Time course of proteins in culture medium of differentiated human HepaRG cells exposed to 10 µM tebufenpyrad

Differentiated HepaRG cells, a human hepatocyte-like cell line that secretes plasma proteins, were incubated in medium containing 10 µM tebufenpyrad or 1% DMSO solvent alone for 1, 4, 8 or 24 h. The medium was then collected and its proteins measured. Tebufenpyrad is a pesticide that inhibits mitochondrial complex I.

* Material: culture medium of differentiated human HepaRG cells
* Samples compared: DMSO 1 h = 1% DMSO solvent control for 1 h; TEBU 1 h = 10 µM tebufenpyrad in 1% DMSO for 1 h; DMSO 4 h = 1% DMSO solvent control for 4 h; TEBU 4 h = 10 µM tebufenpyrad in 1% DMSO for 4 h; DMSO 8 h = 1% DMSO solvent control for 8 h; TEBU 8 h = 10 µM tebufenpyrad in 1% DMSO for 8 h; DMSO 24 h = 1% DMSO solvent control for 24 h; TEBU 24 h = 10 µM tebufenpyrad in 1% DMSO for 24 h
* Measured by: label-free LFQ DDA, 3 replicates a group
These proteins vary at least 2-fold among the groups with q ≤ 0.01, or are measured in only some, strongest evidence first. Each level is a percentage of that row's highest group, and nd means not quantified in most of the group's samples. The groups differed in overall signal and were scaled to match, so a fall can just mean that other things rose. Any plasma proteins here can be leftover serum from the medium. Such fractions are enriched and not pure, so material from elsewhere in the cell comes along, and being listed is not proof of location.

| gene | DMSO 1 h | TEBU 1 h | DMSO 4 h | TEBU 4 h | DMSO 8 h | TEBU 8 h | DMSO 24 h | TEBU 24 h |
| --- | --- | --- | --- | --- | --- | --- | --- | --- |
| CHI3L1 | 1 | <1 | 8 | <1 | 27 | 3 | 100 | 9 |
| SAA2 | <1 | 1 | 13 | 2 | 23 | 12 | 100 | 13 |
| SERPINA3 | 2 | 2 | 10 | 3 | 28 | 8 | 100 | 13 |
| TIMP1 | 4 | 2 | 17 | 4 | 39 | 11 | 100 | 16 |
| GDF15 | <1 | 1 | 1 | 2 | 2 | 20 | 7 | 100 |
| C1R | 3 | 2 | 15 | 4 | 33 | 15 | 100 | 17 |
| IGFBP2 | 3 | 2 | 15 | 4 | 33 | 10 | 100 | 11 |
| PROS1 | 2 | <1 | 13 | <1 | 34 | 3 | 100 | 5 |
| FN1 | 4 | 3 | 13 | 4 | 33 | 11 | 100 | 13 |
| C4B | 5 | 4 | 18 | 7 | 39 | 19 | 100 | 25 |
| SERPINA5 | 4 | 3 | 19 | 5 | 45 | 9 | 100 | 17 |
| C1S | 5 | 4 | 22 | 6 | 46 | 21 | 100 | 23 |
| CFH | 4 | 3 | 16 | 7 | 32 | 16 | 100 | 15 |
| LGALS3BP | 5 | 4 | 16 | 7 | 37 | 18 | 100 | 23 |
| CPB2 | 5 | 4 | 23 | 7 | 42 | 20 | 100 | 19 |
| SERPING1 | 6 | 4 | 19 | 7 | 43 | 18 | 100 | 24 |
| LRG1 | 2 | 6 | 10 | 3 | 37 | 5 | 100 | 4 |
| APOE | 6 | 3 | 17 | 4 | 34 | 11 | 100 | 12 |
| FSTL1 | 3 | 3 | 11 | 3 | 27 | 8 | 100 | 10 |
| FGL1 | 3 | 4 | 5 | 4 | 12 | 8 | 100 | 10 |
| ORM2 | 5 | 4 | 17 | 6 | 38 | 20 | 100 | 21 |
| CLU | 6 | 5 | 20 | 8 | 40 | 21 | 100 | 24 |
| SAA1 | 6 | 4 | 17 | 4 | 34 | 13 | 100 | 12 |
| C3 | 7 | 5 | 22 | 7 | 46 | 17 | 100 | 16 |
| SERPINA4 | 2 | 1 | 8 | 3 | 27 | 8 | 100 | 11 |
| ORM1 | 6 | 5 | 18 | 8 | 42 | 21 | 100 | 22 |
| CST3 | 7 | 6 | 23 | 9 | 44 | 25 | 100 | 26 |
| AGT | 8 | 5 | 24 | 10 | 49 | 27 | 100 | 30 |
| CFB | 7 | 6 | 23 | 9 | 43 | 24 | 100 | 24 |
| CFI | 5 | 4 | 15 | 7 | 36 | 16 | 100 | 19 |
| NUCB1 | 2 | 8 | 16 | 14 | 39 | 31 | 100 | 33 |
| LBP | 3 | 4 | 3 | 4 | 13 | 3 | 100 | 7 |
| TIMP2 | 5 | 6 | 17 | 8 | 40 | 14 | 100 | 24 |
| B2M | 9 | 7 | 26 | 12 | 46 | 25 | 100 | 33 |
| AGRN | 4 | 4 | 7 | 5 | 19 | 10 | 100 | 15 |
| AZGP1 | 11 | 7 | 33 | 13 | 49 | 28 | 100 | 25 |
| C4A | 3 | 4 | 9 | 4 | 37 | 10 | 100 | 25 |
| IGFBP4 | 5 | 5 | 17 | 5 | 27 | 13 | 100 | 20 |
| IL1RL1 | 4 | 2 | 3 | 4 | 14 | 6 | 20 | 100 |
| CP | 2 | 4 | 4 | 6 | 22 | 4 | 100 | 9 |
| SPINK1 | 2 | 3 | 3 | 2 | 19 | 2 | 100 | 3 |
| TFPI | 6 | 8 | 15 | 8 | 32 | 14 | 100 | 26 |
| SERPINE1 | 9 | 6 | 9 | 5 | 39 | 42 | 65 | 100 |
| CXCL13 | 7 | 14 | 30 | 21 | 41 | 39 | 100 | 28 |
| MAN1A1 | 4 | 9 | 13 | 11 | 22 | 19 | 100 | 18 |
| EFEMP1 | 5 | 5 | 12 | 7 | 28 | 8 | 100 | 8 |
| SLPI | 16 | 14 | 35 | 14 | 55 | 24 | 100 | 21 |
| TSKU | 11 | 11 | 33 | 16 | 50 | 37 | 100 | 31 |
| RARRES2 | 5 | 3 | 18 | 5 | 36 | 13 | 100 | 18 |
| HTRA1 | 8 | 10 | 11 | 13 | 31 | 12 | 100 | 20 |
| TGFBI | 7 | 9 | 7 | 9 | 20 | 10 | 100 | 15 |
| RPL34 | 100 | 65 | 85 | 89 | 68 | 71 | 9 | 38 |
| GSR | 100 | 85 | 17 | 21 | 16 | 12 | 9 | 18 |
| PRSS23 | 7 | 7 | 7 | 7 | 24 | 6 | 100 | 18 |
| RNASE4 | 6 | 7 | 5 | 7 | 7 | 9 | 100 | 13 |
| CFHR1 | 8 | 10 | 24 | 9 | 35 | 24 | 100 | 19 |
| TNFRSF12A | 9 | 8 | 26 | 12 | 57 | 40 | 100 | 52 |
| GPC1 | 20 | 20 | 31 | 30 | 47 | 53 | 100 | 53 |
| H6PD | 15 | 15 | 24 | 12 | 41 | 28 | 100 | 26 |
| CSF1 | 15 | 10 | 24 | 16 | 32 | 26 | 100 | 27 |
| SAA4 | 14 | 10 | 14 | 11 | 49 | 15 | 100 | 15 |
| AFM | 7 | 14 | 13 | 11 | 24 | 14 | 100 | 15 |
| COL18A1 | 10 | 22 | 14 | 15 | 39 | 37 | 100 | 44 |
| MFGE8 | 12 | 22 | 16 | 12 | 16 | 21 | 100 | 11 |
| MMP3 | 16 | 13 | 39 | 15 | 62 | 50 | 100 | 76 |
| DAG1 | 11 | 12 | 10 | 10 | 19 | 11 | 100 | 9 |
| IGFBP1 | 15 | 10 | 14 | 13 | 11 | 15 | 16 | 100 |
| SDF4 | 15 | 18 | 32 | 37 | 53 | 70 | 100 | 96 |
| ANGPTL3 | 11 | 13 | 9 | 14 | 20 | 16 | 100 | 12 |
| CTSD | 27 | 25 | 38 | 32 | 52 | 31 | 100 | 35 |
| ANG | 8 | 18 | 24 | 11 | 37 | 34 | 100 | 20 |
| NRP1 | 16 | 15 | 21 | 28 | 27 | 26 | 100 | 26 |
| RPL27A | 93 | 96 | 86 | 100 | 84 | 93 | 8 | 40 |
| CYB5A | 34 | 34 | 72 | 78 | 84 | 96 | 98 | 100 |
| HABP2 | 8 | 11 | 35 | 10 | 56 | 37 | 100 | 26 |
| HNRNPC/HNRNPCL1/HNRNPCL3/… | 30 | 33 | 85 | 71 | 84 | 89 | 100 | 80 |
| CPN2 | 13 | 13 | 23 | 11 | 42 | 21 | 100 | 28 |
| H1-4/H1-2/H1-3/… | 22 | 26 | 32 | 42 | 47 | 72 | 100 | 71 |
| RPL6 | 80 | 100 | 82 | 86 | 67 | 84 | 34 | 36 |
| RBMX/RBMXL1 | 21 | 23 | 79 | 65 | 87 | 83 | 73 | 100 |
| ERH | 30 | 29 | 37 | 36 | 13 | 42 | 60 | 100 |
| RPL18 | 91 | 97 | 81 | 95 | 85 | 100 | 41 | 36 |
| SRSF2/SRSF8 | 99 | 100 | 14 | 28 | 98 | 100 | 91 | 80 |
| RPL15 | 97 | 97 | 92 | 100 | 87 | 94 | 43 | 35 |
| NPC2 | 16 | 15 | 30 | 18 | 44 | 32 | 100 | 39 |
| RPL27 | 95 | 100 | 89 | 80 | 81 | 88 | 34 | 39 |
| BTD | 16 | 14 | 13 | 18 | 47 | 14 | 100 | 15 |
| AKR7A2 | 98 | 100 | 81 | 79 | 95 | 81 | 22 | 62 |
| SPP1 | 13 | 22 | 20 | 24 | 18 | 21 | 100 | 18 |
| B4GALT1 | 20 | 12 | 11 | 25 | 26 | 16 | 100 | 17 |
| KLKB1 | 14 | 20 | 17 | 26 | 37 | 22 | 100 | 16 |
| ALCAM | 21 | 26 | 30 | 34 | 42 | 48 | 50 | 100 |
| PPIB | 23 | 23 | 35 | 30 | 43 | 37 | 100 | 66 |
| F12 | 17 | 19 | 16 | 20 | 44 | 17 | 100 | 31 |
| F13B | 11 | 17 | 19 | 18 | 35 | 12 | 100 | 17 |
| RPL3 | 88 | 73 | 74 | 100 | 63 | 84 | 43 | 24 |
| PROCR | 31 | 31 | 40 | 45 | 50 | 98 | 78 | 100 |
| RPL26/RPL26L1 | 91 | 100 | 89 | 94 | 11 | 74 | 21 | 41 |
| ANPEP | 30 | 35 | 44 | 43 | 60 | 63 | 93 | 100 |
| DKK1 | 22 | 31 | 25 | 12 | 54 | 31 | 100 | 64 |
| APP | 25 | 19 | 21 | 12 | 38 | 26 | 100 | 33 |
| LEAP2 | 29 | 11 | 49 | 42 | 62 | 100 | 85 | 50 |
| TPP1 | 21 | 14 | 37 | 17 | 75 | 61 | 100 | 54 |
| SMOC1 | 19 | 23 | 41 | 17 | 61 | 54 | 100 | 34 |
| GOLM1 | 10 | 13 | 13 | 15 | 16 | 16 | 100 | 10 |
| RPL7A | 96 | 95 | 91 | 100 | 84 | 89 | 46 | 40 |
| C4BPA | 23 | 17 | 19 | 24 | 55 | 21 | 100 | 19 |
| GGH | 17 | 11 | 12 | 19 | 51 | 34 | 100 | 34 |
| RPL19 | 68 | 79 | 86 | 100 | 72 | 79 | 11 | 51 |
| PRNP | 27 | 35 | 43 | 51 | 55 | 75 | 100 | 98 |
| C2 | 27 | 19 | 29 | 14 | 27 | 31 | 100 | 25 |
| ESD | 100 | 85 | 69 | 67 | 40 | 46 | 34 | 47 |
| FUS/TAF15 | 17 | 16 | 100 | 21 | 26 | 23 | 22 | 88 |
| HEXB | 22 | 32 | 54 | 42 | 69 | 58 | 100 | 48 |
| STC2 | 32 | 25 | 22 | 26 | 19 | 21 | 27 | 100 |
| RPL28 | 10 | 9 | 96 | 92 | 91 | 100 | 74 | 48 |
| ILF3 | 17 | 25 | 52 | 48 | 58 | 30 | 74 | 100 |
| PTMA | 83 | 92 | 88 | 100 | 31 | 99 | 85 | 97 |
| HPR | 15 | 14 | 21 | 13 | 14 | 13 | 100 | 17 |
| RPL4 | 78 | 100 | 79 | 94 | 77 | 92 | 45 | 44 |
| HNRNPA3 | 74 | 72 | 80 | 84 | 11 | 88 | 58 | 100 |
| GAPDH | 100 | 87 | 70 | 70 | 50 | 55 | 53 | 70 |
| LRRC59 | 33 | 20 | 75 | 91 | 86 | 100 | 24 | 54 |
| RPL8 | 100 | 98 | 91 | 94 | 72 | 89 | 43 | 42 |
| PDIA6 | 39 | 36 | 40 | 43 | 67 | 53 | 76 | 100 |
| RPL13 | 92 | 100 | 83 | 89 | 60 | 89 | 44 | 35 |
| DNAJC3 | 18 | 20 | 18 | 20 | 26 | 19 | 100 | 26 |
| RPL14 | 90 | 100 | 99 | 94 | 91 | 95 | 31 | 33 |
| CD59 | 41 | 42 | 50 | 58 | 66 | 67 | 100 | 83 |
| ANXA5 | 70 | 100 | 43 | 41 | 60 | 54 | 34 | 33 |
| RPL10 | 100 | 90 | 84 | 96 | 100 | 88 | 14 | 44 |
| INS/INS-IGF2 | 89 | 100 | 60 | 63 | 75 | 87 | 32 | 38 |
| CLSTN1 | 22 | 22 | 23 | 24 | 34 | 23 | 100 | 21 |
| CYCS | 35 | 35 | 26 | 46 | 27 | 29 | 27 | 100 |
| RPS24 | 78 | 77 | 85 | 100 | 98 | 98 | 63 | 38 |
| ALDH3A1 | 100 | 97 | 68 | 74 | 60 | 63 | 44 | 61 |
| RPS28 | 94 | 87 | 17 | 94 | 14 | 100 | 19 | 95 |
| AK2 | 34 | 29 | 39 | 43 | 36 | 37 | 54 | 100 |
| PYGB | 27 | 19 | 24 | 38 | 50 | 24 | 34 | 100 |
| CALR | 49 | 42 | 48 | 51 | 71 | 63 | 100 | 90 |
| LMAN2 | 31 | 37 | 41 | 48 | 27 | 70 | 100 | 77 |
| ANXA6 | 100 | 95 | 70 | 64 | 83 | 81 | 15 | 62 |
| TNC | 26 | 30 | 48 | 31 | 38 | 21 | 91 | 100 |
| ADH5 | 92 | 100 | 76 | 86 | 64 | 68 | 44 | 57 |
| LUM | 29 | 29 | 41 | 29 | 35 | 25 | 100 | 21 |
| BMP1 | 34 | 52 | 27 | 46 | 45 | 48 | 100 | 42 |
| CD14 | 27 | 30 | 34 | 22 | 35 | 27 | 100 | 69 |
| SNRPD3 | 18 | 26 | 79 | 31 | 27 | 17 | 100 | 88 |
| VARS1 | 89 | 88 | 100 | 87 | 97 | 89 | 32 | 70 |
| SIL1 | 48 | 23 | 24 | 23 | 37 | 30 | 100 | 26 |
| DDAH1 | 100 | 18 | 23 | 29 | 18 | 30 | 27 | 85 |
| H4C1 | 36 | 48 | 56 | 75 | 90 | 94 | 100 | 93 |
| CNN3 | 89 | 93 | 93 | 89 | 40 | 98 | 25 | 100 |
| ANXA2/ANXA2P2 | 48 | 60 | 55 | 48 | 84 | 73 | 100 | 75 |
| FSTL3 | 38 | 27 | 35 | 26 | 31 | 33 | 100 | 48 |
| LMNA | 48 | 55 | 62 | 60 | 51 | 58 | 100 | 70 |
| S100A10 | 24 | 27 | 28 | 43 | 60 | 49 | 100 | 60 |
| RPL7 | 100 | 85 | 92 | 100 | 75 | 78 | 29 | 35 |
| TIMM13 | 34 | 29 | 47 | 30 | 31 | 33 | 67 | 100 |
| AIFM1 | 34 | 40 | 40 | 46 | 49 | 49 | 56 | 100 |
| ALAD | 88 | 25 | 80 | 76 | 100 | 78 | 98 | 79 |
| KRT18 | 62 | 49 | 100 | 89 | 74 | 68 | 87 | 80 |
| SEPTIN7 | 85 | 100 | 88 | 91 | 79 | 89 | 27 | 72 |
| SARS1 | 88 | 88 | 90 | 87 | 63 | 100 | 25 | 98 |
| BAG3 | 34 | 67 | 55 | 58 | 45 | 49 | 40 | 100 |
| HLA-A/HLA-H | 38 | 39 | 47 | 62 | 58 | 87 | 94 | 100 |
| RPL36 | 98 | 100 | 92 | 93 | 93 | 100 | 56 | 48 |
| H2BC13/H2BC9/H2BC15/… | 49 | 53 | 67 | 65 | 100 | 89 | 93 | 73 |
| H2AC18/H2AC11/H2AC14/… | 38 | 50 | 44 | 55 | 93 | 83 | 100 | 81 |
| RPL35A | 72 | 84 | 71 | 100 | 73 | 76 | 50 | 44 |
| MTHFD1 | 97 | 92 | 96 | 100 | 75 | 86 | 38 | 84 |
| CTSB | 55 | 47 | 63 | 64 | 80 | 73 | 100 | 75 |
| GNB2 | 43 | 49 | 86 | 81 | 100 | 90 | 65 | 77 |
| IMPA1 | 85 | 72 | 78 | 90 | 90 | 83 | 45 | 100 |
| SKP1 | 96 | 91 | 100 | 97 | 92 | 95 | 44 | 98 |
| PSMB3 | 81 | 45 | 91 | 75 | 97 | 89 | 100 | 76 |

Hepatocyte-secreted proteins such as complement factors, serpins, fibronectin and apolipoprotein E build up in the control medium over time and peak at 24 h. With tebufenpyrad they stay much lower at every time point from 4 h onward. GDF15, a cytokine induced by mitochondrial stress, and IGFBP1 instead peak after 24 h of tebufenpyrad, which fits a stress response to complex I inhibition.